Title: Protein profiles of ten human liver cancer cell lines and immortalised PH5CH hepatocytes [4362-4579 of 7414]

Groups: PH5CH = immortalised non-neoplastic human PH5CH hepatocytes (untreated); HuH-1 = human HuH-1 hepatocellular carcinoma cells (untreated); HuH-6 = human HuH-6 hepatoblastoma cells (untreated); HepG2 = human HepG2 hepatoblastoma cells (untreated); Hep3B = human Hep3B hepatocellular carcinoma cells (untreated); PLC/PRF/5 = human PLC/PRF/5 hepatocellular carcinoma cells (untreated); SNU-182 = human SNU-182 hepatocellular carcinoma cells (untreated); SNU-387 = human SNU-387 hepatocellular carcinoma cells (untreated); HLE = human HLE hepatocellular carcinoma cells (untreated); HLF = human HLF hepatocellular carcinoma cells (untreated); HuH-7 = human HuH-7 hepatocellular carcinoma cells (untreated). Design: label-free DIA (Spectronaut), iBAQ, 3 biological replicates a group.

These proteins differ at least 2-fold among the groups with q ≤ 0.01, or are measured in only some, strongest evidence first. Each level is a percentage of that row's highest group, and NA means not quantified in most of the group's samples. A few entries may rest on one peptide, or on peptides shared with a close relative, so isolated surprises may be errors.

symbol,protein_id,PH5CH,HuH-1,HuH-6,HepG2,Hep3B,PLC/PRF/5,SNU-182,SNU-387,HLE,HLF,HuH-7
MTX2,O75431,33,81,100,96,67,77,88,50,36,33,50
VPS28,Q9UK41,52,36,47,39,75,51,100,72,77,66,73
DENND11,A4D1U4,4,10,11,10,32,8,NA,100,13,16,11
CDK17,Q00537,94,20,27,35,55,36,64,64,66,61,100
CENPV,Q7Z7K6,51,100,50,90,63,51,59,18,34,50,52
CALCOCO2,Q13137,27,58,27,55,39,52,22,100,64,58,66
WIPF2,Q8TF74,76,72,42,60,100,88,34,84,69,57,58
CD7,P09564,NA,NA,9,10,NA,NA,NA,NA,NA,NA,100
RFC5,P40937,95,82,66,62,97,67,52,39,88,100,53
MAP3K4,Q9Y6R4,43,47,26,60,59,50,97,100,47,40,45
EI24,O14681,22,52,50,45,19,51,52,35,100,68,16
PA2G4,Q9UQ80,53,100,47,43,39,57,34,35,83,63,54
GCSH,P23434,48,49,20,54,70,20,36,25,36,19,100
ARHGAP21,Q5T5U3,26,26,28,19,19,24,23,100,44,37,31
PHLDA3,Q9Y5J5,27,NA,100,43,NA,NA,32,20,24,3,NA
F13A1,P00488,32,16,18,28,40,NA,47,100,22,17,50
UFM1,P61960,25,27,39,43,40,23,41,100,49,29,41
CCDC124,Q96CT7,100,45,56,30,53,68,55,78,72,57,70
PTPA,Q15257,88,95,47,57,57,62,92,68,46,43,100
KBTBD6,Q86V97,58,38,22,100,19,22,NA,13,36,37,83
ERLEC1,Q96DZ1,24,49,30,79,49,100,92,59,28,29,67
CDKAL1,Q5VV42,100,51,46,74,88,68,31,66,81,66,38
CKS1B,P61024,58,69,91,20,56,40,37,9,60,74,100
PRKCD,Q05655,46,42,87,86,94,15,44,59,9,5,100
SAV1,Q9H4B6,100,11,11,NA,NA,3,71,30,NA,NA,NA
SMARCAD1,Q9H4L7,91,85,95,97,72,77,92,19,79,100,80
GTF2A1,P52655,100,31,28,29,46,17,41,47,59,48,50
HACD3,Q9P035,38,67,89,83,100,100,86,35,29,42,84
GTF2H5,Q6ZYL4,64,NA,NA,11,77,8,15,50,100,10,17
UQCRC1,P31930,51,70,58,100,35,55,79,82,47,39,79
POLR1F,Q3B726,100,49,66,44,70,28,55,50,67,56,33
TTC1,Q99614,100,35,54,28,43,17,64,90,90,43,31
PSMC3IP,Q9P2W1,64,29,45,34,19,13,22,NA,88,100,47
GTPBP10,A4D1E9,64,84,85,100,76,69,54,39,55,42,45
CHURC1,Q8WUH1,20,37,17,49,67,34,30,29,100,94,29
KDM4B,O94953,37,54,100,74,90,29,65,39,27,22,100
POGK,Q9P215,72,49,31,24,100,31,6,5,8,26,43
DAPK3,O43293,36,17,79,31,42,30,89,100,57,50,54
HNRNPAB,Q99729,49,70,100,46,31,45,97,29,58,59,75
RPAP2,Q8IXW5,39,86,78,46,25,93,63,100,76,63,56
GALK1,P51570,29,100,28,60,41,37,52,80,45,23,35
CTDNEP1,O95476,36,41,27,51,29,41,17,100,51,75,25
PAWR,Q96IZ0,99,61,60,48,44,47,97,39,56,50,100
CDC42BPA,Q5VT25,61,36,20,18,43,59,50,100,37,58,55
RHOF,Q9HBH0,3,36,NA,11,12,100,4,NA,10,NA,6
NOP14,P78316,66,71,72,100,70,71,66,28,72,81,52
FANCB,Q8NB91,43,4,NA,NA,NA,21,100,41,32,52,NA
CCHCR1,Q8TD31,100,41,28,77,32,28,NA,48,57,66,20
RRP1,P56182,78,69,77,80,55,59,49,27,100,83,43
CRADD,P78560,15,100,93,29,27,27,11,27,21,28,28
EHMT2,Q96KQ7,67,63,53,74,94,37,50,29,89,100,67
STRN4,Q9NRL3,52,40,48,61,60,61,80,75,100,96,70
POLR1A,O95602,82,77,100,83,77,45,54,41,69,58,54
POLG,P54098,37,47,63,100,63,57,44,25,22,29,68
PANK4,Q9NVE7,33,27,85,54,68,67,100,63,52,48,48
CYB5R3,P00387,40,35,53,100,84,46,51,81,35,42,48
MAD2L1,Q13257,100,49,68,37,73,47,99,31,52,59,67
TICAM1,Q8IUC6,NA,20,NA,NA,100,7,NA,NA,NA,6,NA
CCDC97,Q96F63,22,100,53,29,55,50,45,25,68,70,94
DCUN1D5,Q9BTE7,25,100,68,58,55,63,38,11,18,19,47
QSER1,Q2KHR3,70,73,52,45,67,33,58,20,94,100,35
DBR1,Q9UK59,69,69,49,59,100,42,59,52,42,33,75
CLCN6,P51797,14,22,48,73,20,86,20,100,39,51,45
POLR3GL,Q9BT43,23,NA,NA,100,67,NA,93,NA,NA,12,NA
MLXIPL,Q9NP71,NA,6,7,100,27,NA,NA,NA,NA,NA,NA
PAPOLG,Q9BWT3,55,34,100,35,55,66,76,15,51,50,60
SPCS3,P61009,47,42,65,63,57,100,30,93,66,80,56
RSBN1L,Q6PCB5,100,59,20,35,58,45,27,28,47,41,17
UPF1,Q92900,62,49,65,46,70,51,67,57,45,43,100
ANP32E,Q9BTT0,90,88,28,61,100,80,76,42,60,59,68
ZNF830,Q96NB3,50,88,32,100,73,27,30,37,45,40,23
COX7A2,P14406,59,38,56,100,51,88,61,63,31,30,56
ADISSP,Q9GZN8,99,74,71,58,47,29,48,53,100,73,52
FBXO6,Q9NRD1,NA,71,92,29,10,100,24,14,11,NA,32
AKAP13,Q12802,78,48,57,33,73,80,75,49,50,50,100
B3GLCT,Q6Y288,45,26,6,46,33,31,53,100,26,25,33
CLYBL,Q8N0X4,12,14,29,89,100,66,30,27,15,16,33
PAK1,Q13153,69,100,62,37,83,55,71,80,40,39,84
CLPP,Q16740,44,60,48,52,100,42,36,88,46,47,50
MYO5A,Q9Y4I1,70,32,73,32,32,96,50,90,100,81,30
LILRA4,P59901,43,NA,15,18,13,NA,NA,100,NA,12,100
IFT88,Q13099,18,NA,10,NA,NA,NA,49,75,98,100,NA
TMTC3,Q6ZXV5,25,79,68,40,38,62,100,93,86,81,92
C1QBP,Q07021,37,100,39,54,43,40,17,21,25,35,43
OGFR,Q9NZT2,51,62,63,76,35,37,73,100,48,49,47
TRIM27,P14373,45,61,68,100,33,47,31,49,42,41,33
KDM6A,O15550,37,64,28,42,28,29,29,23,34,27,100
DDX41,Q9UJV9,50,61,30,75,42,89,100,51,68,75,51
NAXD,Q8IW45,26,18,37,37,100,31,67,68,7,18,17
BUD23,O43709,83,68,100,60,49,98,67,33,79,90,34
CBFB,Q13951,100,39,44,44,42,25,55,79,39,66,52
STARD9,Q9P2P6,65,20,19,30,50,9,37,92,NA,NA,100
HES1,Q14469,22,7,91,NA,67,5,100,NA,NA,NA,79
NECAP2,Q9NVZ3,86,34,55,42,53,38,76,100,62,53,48
AP2A2,O94973,74,64,63,79,87,45,100,75,69,73,38
TJP1,Q07157,100,63,62,46,62,46,62,85,50,47,40
OSBPL6,Q9BZF3,NA,NA,NA,4,11,NA,5,100,NA,NA,16
ATP5MK,Q96IX5,29,77,68,100,46,85,52,22,20,50,54
RNMT,O43148,64,87,39,59,44,61,100,61,56,55,67
PRPF19,Q9UMS4,72,84,70,74,93,52,100,45,63,66,100
PGC,P20142,NA,NA,24,100,8,NA,NA,NA,NA,NA,NA
ANK2,Q01484,18,100,32,76,50,57,81,27,34,55,68
GBF1,Q92538,56,50,65,45,40,84,49,100,81,95,61
RPN2,P04844,30,51,76,90,64,100,61,85,33,47,81
UBE2C,O00762,100,80,NA,20,67,51,46,75,98,98,90
CHD2,O14647,48,45,43,100,91,46,62,39,32,30,70
LRRC8C,Q8TDW0,3,36,27,15,26,8,14,25,100,99,13
GDE1,Q9NZC3,84,22,47,100,33,35,56,97,35,58,28
MRPS5,P82675,47,70,66,100,42,53,57,35,49,48,39
SPHK2,Q9NRA0,11,14,24,4,100,25,20,8,20,32,NA
SMAGP,Q0VAQ4,NA,100,NA,NA,NA,5,NA,54,NA,NA,17
NPEPPS,P55786,49,53,60,81,65,100,75,83,46,50,46
HEATR5B,Q9P2D3,41,74,75,46,70,100,51,33,80,92,48
EXOG,Q9Y2C4,15,63,100,85,59,38,77,12,75,53,89
COPB1,P53618,40,65,72,66,63,100,63,72,58,62,66
EEF1G,P26641,81,75,63,53,75,100,60,40,80,76,73
CD151,P48509,16,25,35,15,32,31,36,43,100,94,30
PHKB,Q93100,30,63,31,100,44,44,40,80,52,43,57
KLHL21,Q9UJP4,4,7,NA,NA,NA,NA,14,13,65,100,10
HINT1,P49773,27,57,22,35,46,30,32,100,35,22,41
MACO1,Q8N5G2,34,34,48,35,20,61,24,100,24,46,47
CNNM1,Q9NRU3,NA,NA,NA,NA,7,100,NA,NA,NA,NA,30
STX17,P56962,31,24,54,42,38,44,50,100,27,17,41
PRIM1,P49642,78,49,60,38,49,58,30,26,100,62,47
C1GALT1,Q9NS00,48,22,72,100,99,78,31,71,32,35,28
SLC39A10,Q9ULF5,69,29,32,68,42,52,100,69,67,75,32
ITGB5,P18084,13,56,64,70,52,100,69,87,74,29,75
CCDC186,Q7Z3E2,62,32,76,41,20,76,93,100,76,75,47
BYSL,Q13895,71,53,52,100,49,43,57,30,67,92,39
PIK3R2,O00459,92,31,24,51,100,62,66,50,46,50,80
TSC22D1,Q15714,51,10,15,10,10,10,36,60,100,19,12
CLPB,Q9H078,49,96,67,62,47,85,47,100,45,40,59
REEP3,Q6NUK4,46,80,41,45,25,82,86,58,74,100,35
UBE3A,Q05086,68,100,47,77,62,94,65,54,57,63,39
FARSB,Q9NSD9,43,100,79,75,48,75,67,92,83,79,64
BPGM,P07738,39,69,25,18,30,38,72,100,23,19,44
FAM120B,Q96EK7,29,36,29,63,89,50,100,99,43,61,53
HLCS,P50747,44,30,100,67,73,98,70,26,11,31,43
EXOSC7,Q15024,81,97,81,100,78,41,67,30,93,65,78
KMT2A,Q03164,87,68,16,58,83,88,46,14,100,94,66
CSNK2A2,P19784,59,88,80,99,46,100,75,40,87,86,52
CENATAC,Q86UT8,15,41,92,41,51,60,6,7,87,100,27
DIAPH2,O60879,NA,93,15,34,31,100,NA,13,81,30,NA
CMC2,Q9NRP2,67,29,37,51,55,54,57,24,47,51,100
MORF4L1,Q9UBU8,69,59,60,59,48,47,24,24,53,74,100
TMEM135,Q86UB9,NA,36,100,64,55,63,NA,NA,26,NA,52
CAPRIN1,Q14444,72,49,55,60,100,37,64,53,88,84,55
NDUFA2,O43678,45,50,44,100,32,58,46,52,42,47,52
NIT2,Q9NQR4,46,93,80,45,55,85,100,66,61,59,55
IMPA1,P29218,57,34,31,49,74,81,55,85,42,33,100
CRELD2,Q6UXH1,51,21,67,55,68,83,40,100,55,32,80
TBRG4,Q969Z0,86,72,55,84,100,90,40,43,35,53,33
IFT56,A0AVF1,76,NA,31,NA,NA,NA,58,85,73,100,21
PFAS,O15067,99,100,65,73,47,67,38,36,76,92,65
ATP2C1,P98194,44,59,51,43,69,52,68,100,36,34,70
SLC7A10,Q9NS82,NA,NA,NA,NA,6,NA,NA,NA,NA,NA,100
PRKCSH,P14314,58,25,31,29,82,57,46,100,57,31,86
GNB4,Q9HAV0,19,NA,24,NA,12,29,31,NA,100,75,37
GLTP,Q9NZD2,87,44,100,62,30,76,44,82,56,57,47
ZMYND11,Q15326,79,64,27,45,44,45,35,100,74,90,58
CA13,Q8N1Q1,72,NA,25,100,NA,NA,NA,21,25,48,NA
AFG2B,Q9BVQ7,66,100,77,78,36,47,72,51,42,43,43
CKAP2L,Q8IYA6,69,23,53,35,35,21,51,100,62,71,86
GCNT3,O95395,NA,31,63,36,NA,100,NA,NA,16,35,NA
DAZAP1,Q96EP5,40,91,25,76,89,100,51,29,88,78,47
EVI5,O60447,11,27,7,NA,NA,33,13,100,42,24,44
NHLRC2,Q8NBF2,79,61,35,53,49,72,57,100,80,87,45
G3BP2,Q9UN86,100,80,95,76,92,70,70,44,72,79,84
DRAP1,Q14919,85,55,32,32,51,45,43,100,75,66,36
TMF1,P82094,38,28,36,24,18,37,50,100,59,34,33
WDR89,Q96FK6,37,57,71,100,29,56,61,20,44,53,70
PHKA2,P46019,27,51,39,100,72,89,100,52,32,40,94
HNRNPM,P52272,84,66,69,83,100,39,64,64,65,58,84
SLC25A42,Q86VD7,7,19,5,77,51,32,7,NA,NA,13,100
BST2,Q10589,65,NA,100,29,NA,99,NA,NA,NA,NA,NA
RRAGA,Q7L523,16,42,72,38,34,80,66,13,77,100,16
SLC43A1,O75387,NA,33,24,100,71,59,NA,NA,NA,NA,89
PCNA,P12004,91,39,92,56,61,39,29,63,100,70,49
TRMT11,Q7Z4G4,50,77,78,100,98,84,44,46,31,41,43
VPS39,Q96JC1,44,39,49,33,67,60,100,27,49,46,36
IRF2BP2,Q7Z5L9,40,55,56,100,82,84,36,61,42,42,45
CHMP5,Q9NZZ3,47,44,36,35,49,56,100,93,36,40,51
TRIM60,Q495X7,16,4,38,33,12,27,100,NA,NA,52,17
RFC3,P40938,99,86,68,65,92,80,55,40,100,95,59
RANBP3,Q9H6Z4,42,45,37,76,100,39,50,46,43,47,66
RTCA,O00442,36,95,76,69,75,79,100,88,83,81,58
PITPNA,Q00169,81,100,82,52,39,NA,56,82,37,54,64
HAUS6,Q7Z4H7,99,28,90,44,100,28,74,62,68,62,86
COX6C,P09669,62,73,79,100,60,98,82,43,44,36,75
FH,P07954,55,47,52,50,55,58,100,53,32,44,41
SMC3,Q9UQE7,75,49,53,46,50,46,45,100,77,76,59
VTA1,Q9NP79,46,44,36,57,74,56,100,91,41,48,73
UTP23,Q9BRU9,52,74,85,100,43,58,56,4,45,48,16
KIFAP3,Q92845,67,63,38,57,32,82,100,65,82,85,35
SH3BP5L,Q7L8J4,50,30,13,55,100,35,40,52,39,50,47
SMAD1,Q15797,64,33,33,15,69,15,42,100,42,37,33
PPTC7,Q8NI37,63,27,43,100,21,26,42,50,44,36,24
NEIL2,Q969S2,NA,NA,NA,47,9,NA,15,NA,100,69,NA
CKS2,P33552,54,55,85,17,57,36,42,10,32,68,100
MIS18A,Q9NYP9,70,62,99,14,61,71,31,NA,100,99,57
CDCA2,Q69YH5,65,26,52,23,40,38,20,12,62,60,100
NDUFA13,Q9P0J0,34,52,33,100,48,56,46,53,42,34,50
TMED7,Q9Y3B3,37,29,59,100,40,79,95,84,53,61,41
E2F3,O00716,100,25,20,77,83,39,67,35,24,34,6
AGK,Q53H12,53,84,66,100,49,30,63,71,37,46,71
TSTD1,Q8NFU3,35,33,NA,NA,16,NA,NA,100,NA,NA,19
AP3M2,P53677,18,25,7,36,30,44,16,100,49,45,49
TGOLN2,O43493,68,34,51,100,74,85,49,47,25,26,50
TRIT1,Q9H3H1,58,75,100,47,43,62,34,42,72,90,12
EHMT1,Q9H9B1,85,75,100,64,89,54,67,26,94,84,87
TSPAN9,O75954,48,25,73,100,31,11,64,41,52,29,80
MIX23,Q4VC31,39,76,70,88,85,56,50,31,43,30,100
SLC4A1AP,Q9BWU0,100,52,52,57,51,50,73,36,82,75,44
MGAT2,Q10469,52,90,34,56,50,100,61,82,38,45,91
VPS13C,Q709C8,30,37,51,52,52,100,67,92,42,39,52
ZHX3,Q9H4I2,84,81,21,39,56,33,65,39,100,76,56
VGLL4,Q14135,10,91,100,63,78,40,54,25,48,25,23
OMA1,Q96E52,NA,80,100,15,19,72,30,NA,32,43,14